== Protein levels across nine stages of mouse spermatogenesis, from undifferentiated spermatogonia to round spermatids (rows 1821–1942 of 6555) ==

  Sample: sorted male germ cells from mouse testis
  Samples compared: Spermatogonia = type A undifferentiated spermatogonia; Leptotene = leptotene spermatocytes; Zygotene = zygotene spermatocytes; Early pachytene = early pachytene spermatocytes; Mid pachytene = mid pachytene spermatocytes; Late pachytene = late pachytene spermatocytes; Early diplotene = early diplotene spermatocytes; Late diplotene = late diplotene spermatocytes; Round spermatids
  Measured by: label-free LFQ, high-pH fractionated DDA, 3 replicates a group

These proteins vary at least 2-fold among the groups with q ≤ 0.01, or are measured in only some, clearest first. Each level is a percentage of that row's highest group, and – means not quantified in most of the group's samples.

gene name,protein,Spermatogonia,Leptotene,Zygotene,Early pachytene,Mid pachytene,Late pachytene,Early diplotene,Late diplotene,Round spermatids
Rexo4,RNA exonuclease 4,85,100,60,48,23,17,6,3,10
Gcc1,GRIP and coiled-coil domain-containing protein 1,45,12,21,34,64,79,77,100,82
Chuk,Inhibitor of nuclear factor kappa-B kinase subunit alpha,36,100,41,39,13,10,15,10,4
Ccdc88c,Protein Daple,100,47,4,6,61,72,82,97,86
Abcb7,"Iron-sulfur clusters transporter ABCB7, mitochondrial",32,70,100,85,28,20,21,19,22
Utp11,Probable U3 small nucleolar RNA-associated protein 11,76,100,56,65,31,20,14,8,10
Clip1,CAP-Gly domain-containing linker protein 1,36,100,56,46,47,35,26,19,49
Pde10a,"cAMP and cAMP-inhibited cGMP 3',5'-cyclic phosphodiesterase 10A",–,–,–,–,3,24,60,100,84
Usp37,Ubiquitin carboxyl-terminal hydrolase 37,87,100,15,14,12,7,7,6,19
Nckap1,Nck-associated protein 1,77,90,100,61,27,21,14,16,28
Pde8a,"High affinity cAMP-specific and IBMX-insensitive 3',5'-cyclic phosphodiesterase 8A",7,23,20,20,38,53,79,100,83
Sar1a,Small COPII coat GTPase SAR1A,100,98,58,31,36,20,4,63,64
Rb1cc1,RB1-inducible coiled-coil protein 1,21,18,17,11,38,51,65,77,100
Ndufa11,NADH dehydrogenase [ubiquinone] 1 alpha subcomplex subunit 11,54,9,21,19,76,100,74,94,67
Mib2,E3 ubiquitin-protein ligase MIB2,4,7,3,15,86,100,51,61,64
Hmgb1,High mobility group protein B1,72,100,83,75,40,34,27,22,34
Ncoa1,Nuclear receptor coactivator 1,10,100,67,23,5,2,4,4,10
Naxd,ATP-dependent (S)-NAD(P)H-hydrate dehydratase,26,23,34,39,70,73,86,99,100
Septin9,Septin-9,100,<1,2,3,1,1,3,1,3
Hsp90aa1,Heat shock protein HSP 90-alpha,30,33,25,39,66,74,92,99,100
Uba1y,Ubiquitin-like modifier-activating enzyme 1 Y,62,100,72,63,46,30,26,24,34
Mns1,Meiosis-specific nuclear structural protein 1,7,5,5,7,24,38,49,64,100
Mnd1,Meiotic nuclear division protein 1 homolog,30,27,40,100,70,41,21,17,22
Kdm5a,Lysine-specific demethylase 5A,49,97,100,55,37,24,19,22,28
Wbp2,WW domain-binding protein 2,34,20,4,19,37,26,66,100,61
Zdbf2,DBF4-type zinc finger-containing protein 2 homolog,9,21,37,32,16,12,100,22,16
Kif1c,Kinesin-like protein KIF1C,100,38,39,37,21,76,40,–,4
Dnttip1,Deoxynucleotidyltransferase terminal-interacting protein 1,16,34,64,65,72,71,74,100,87
Tmem129,E3 ubiquitin-protein ligase TM129,7,60,77,69,100,86,60,48,41
Uxs1,UDP-glucuronic acid decarboxylase 1,15,37,82,100,44,17,33,29,24
Zgrf1,5'-3' DNA helicase ZGRF1,8,26,80,95,100,55,40,17,16
Dctn2,Dynactin subunit 2,24,24,25,31,54,64,77,88,100
Esyt2,Extended synaptotagmin-2,55,74,100,58,23,14,19,29,32
Spag4,Sperm-associated antigen 4 protein,–,1,3,–,–,–,–,–,100
Phf21a,PHD finger protein 21A,26,33,11,18,41,80,100,82,45
Dctn1,Dynactin subunit 1,26,29,28,31,56,80,90,94,100
Rnf216,E3 ubiquitin-protein ligase RNF216,25,72,100,43,17,17,12,18,27
Thada,tRNA (32-2'-O)-methyltransferase regulator THADA,79,100,100,98,73,47,24,12,26
Itch,E3 ubiquitin-protein ligase Itchy,17,100,66,44,38,32,31,17,22
Gsr,"Glutathione reductase, mitochondrial",100,88,56,45,30,21,20,20,28
Larp7,La-related protein 7,25,26,30,49,63,73,86,93,100
Brix1,Ribosome biogenesis protein BRX1 homolog,86,100,40,40,25,20,26,9,5
Tor1aip2,Torsin-1A-interacting protein 2,46,5,6,8,3,2,–,4,100
Dmac2,Distal membrane-arm assembly complex protein 2,16,10,20,56,61,83,99,100,36
Spryd7,SPRY domain-containing protein 7,17,39,100,80,44,48,52,69,67
Phc1,Polyhomeotic-like protein 1,100,83,42,10,9,19,6,5,9
Eml2,Echinoderm microtubule-associated protein-like 2,100,17,10,16,10,5,3,5,7
Crebbp,Histone lysine acetyltransferase CREBBP,100,41,20,24,19,12,13,10,20
Bid,BH3-interacting domain death agonist,42,100,40,21,4,16,22,16,25
Rel,Proto-oncogene c-Rel,6,100,73,40,14,8,5,4,9
Tapbp,Tapasin,100,–,<1,1,–,–,–,–,–
Mapk8,Mitogen-activated protein kinase 8,60,100,64,50,16,9,12,18,23
Strada,STE20-related kinase adapter protein alpha,20,17,22,27,44,51,84,82,100
Eef2kmt,Protein-lysine N-methyltransferase EEF2KMT,11,6,–,18,100,87,36,11,14
Actr1a,Alpha-centractin,21,25,23,28,69,64,84,94,100
Polr3c,DNA-directed RNA polymerase III subunit RPC3,58,100,71,53,38,32,19,23,32
Sel1l,Protein sel-1 homolog 1,21,30,73,96,76,95,100,100,88
Sirt6,NAD-dependent protein deacylase sirtuin-6,100,84,17,10,11,6,3,–,–
Mogs,Mannosyl-oligosaccharide glucosidase,21,58,100,82,42,28,26,29,31
Rab2b,Ras-related protein Rab-2B,12,11,40,100,56,56,47,68,38
Pabpc1,Polyadenylate-binding protein 1,39,25,28,37,54,66,84,91,100
Gdpd4,Glycerophosphodiester phosphodiesterase domain-containing protein 4,–,–,–,–,6,28,48,100,79
Atp2a2,Sarcoplasmic/endoplasmic reticulum calcium ATPase 2,23,45,56,69,84,89,87,100,79
Wdr13,WD repeat-containing protein 13,100,43,46,33,23,9,7,7,43
Zmat1,Zinc finger matrin-type protein 1,31,100,22,25,3,7,–,23,–
Nit2,Omega-amidase NIT2,97,100,83,56,32,27,22,24,37
Tbk1,Serine/threonine-protein kinase TBK1,18,71,100,82,57,47,35,29,31
Frzb,Secreted frizzled-related protein 3,–,4,25,80,100,21,8,8,24
Rap2c,Ras-related protein Rap-2c,99,100,89,64,44,18,14,10,17
Casc3,Protein CASC3,31,29,19,24,58,86,78,100,85
Ssx2ip,Afadin- and alpha-actinin-binding protein,17,20,14,28,75,98,86,77,100
Znf326,DBIRD complex subunit ZNF326,18,40,35,40,82,100,84,92,81
Ubxn11,UBX domain-containing protein 11,5,6,–,1,12,70,80,100,80
Add3,Gamma-adducin,100,87,74,66,70,46,27,15,26
Gnptg,N-acetylglucosamine-1-phosphotransferase subunit gamma,14,48,100,65,9,5,–,–,9
Cables2,CDK5 and ABL1 enzyme substrate 2,7,36,92,100,59,35,22,16,19
Tpgs1,Tubulin polyglutamylase complex subunit 1,10,9,6,18,55,100,91,98,99
Slk,STE20-like serine/threonine-protein kinase,47,100,96,77,55,38,27,21,31
Smg6,Telomerase-binding protein EST1A,35,25,28,27,57,80,81,100,86
Unc119,Protein unc-119 homolog A,100,29,19,15,3,–,–,–,2
Dld,"Dihydrolipoyl dehydrogenase, mitochondrial",23,34,56,68,49,58,69,100,72
Taf13,Transcription initiation factor TFIID subunit 13,19,66,100,70,38,28,10,51,38
Champ1,Chromosome alignment-maintaining phosphoprotein 1,100,20,17,34,31,20,13,10,18
Fam76b,Protein FAM76B,56,100,85,73,16,12,7,7,19
Aldh18a1,Delta-1-pyrroline-5-carboxylate synthase,100,34,25,18,9,12,17,14,10
Polr1b,DNA-directed RNA polymerase I subunit RPA2,100,89,74,52,51,38,23,16,19
TCAIM,"T-cell activation inhibitor, mitochondrial",15,29,43,73,100,84,62,38,37
Drosha,Ribonuclease 3,100,51,11,25,40,37,32,29,26
Pxdn,Peroxidasin homolog,76,100,37,12,3,5,–,4,4
Rad18,E3 ubiquitin-protein ligase RAD18,22,22,27,50,82,100,98,62,41
Emc1,ER membrane protein complex subunit 1,25,52,100,93,51,36,31,28,27
Abcb9,ABC-type oligopeptide transporter ABCB9,–,11,32,30,31,54,60,92,100
Edc4,Enhancer of mRNA-decapping protein 4,28,26,26,35,59,58,82,100,65
Fbxo33,F-box only protein 33,7,16,13,18,89,79,62,77,100
Ppm1d,Protein phosphatase 1D,9,–,9,31,59,73,62,100,33
Zpbp2,Zona pellucida-binding protein 2,–,–,–,–,1,9,30,46,100
Sh3bgrl2,SH3 domain-binding glutamic acid-rich-like protein 2,56,100,86,45,29,41,31,12,21
Ranbp9,Ran-binding protein 9,31,20,32,52,89,95,84,81,100
Dpm1,Dolichol-phosphate mannosyltransferase subunit 1,35,13,20,33,41,73,100,75,68
Anapc13,Anaphase-promoting complex subunit 13,100,31,22,14,36,20,13,13,8
Sppl2b,Signal peptide peptidase-like 2B,4,–,4,10,25,18,37,52,100
Nek1,Serine/threonine-protein kinase Nek1,22,72,100,85,90,93,95,92,93
Papss1,Bifunctional 3'-phosphoadenosine 5'-phosphosulfate synthase 1,84,100,63,48,29,18,12,9,12
Slc27a4,Long-chain fatty acid transport protein 4,39,58,100,80,30,24,17,24,26
Tonsl,Tonsoku-like protein,100,23,6,6,2,1,–,–,–
Rrs1,Ribosome biogenesis regulatory protein homolog,100,56,50,40,30,32,24,15,19
Snx30,Sorting nexin-30,100,49,31,33,17,8,4,11,–
Gfm1,"Elongation factor G, mitochondrial",28,24,27,59,87,100,83,66,34
Sesn3,Sestrin-3,6,8,5,7,44,49,78,100,45
Prpf40b,Pre-mRNA-processing factor 40 homolog B,23,34,31,44,90,100,90,83,81
Dab2ip,Disabled homolog 2-interacting protein,64,100,73,63,33,28,8,13,30
Rsl24d1,Probable ribosome biogenesis protein RLP24,100,14,3,3,19,20,27,17,12
Reep6,Receptor expression-enhancing protein 6,26,97,100,63,32,9,9,16,31
Taf1c,TATA box-binding protein-associated factor RNA polymerase I subunit C,43,64,64,100,90,35,19,7,6
Araf,Serine/threonine-protein kinase A-Raf,100,33,40,11,25,6,6,4,5
Rpp30,Ribonuclease P protein subunit p30,100,91,92,65,36,36,26,21,25
Cog4,Conserved oligomeric Golgi complex subunit 4,26,30,39,40,66,86,100,99,83
Dynll2,"Dynein light chain 2, cytoplasmic",24,100,89,62,31,10,15,16,50
Hspa12a,Heat shock 70 kDa protein 12A,100,3,2,<1,1,<1,2,4,2
Ptpn20,Tyrosine-protein phosphatase non-receptor type 20,12,15,–,13,7,17,35,100,80
Rcbtb1,RCC1 and BTB domain-containing protein 1,100,74,25,17,4,–,17,20,22
Ogfod1,Prolyl 3-hydroxylase OGFOD1,79,100,47,35,10,7,–,–,7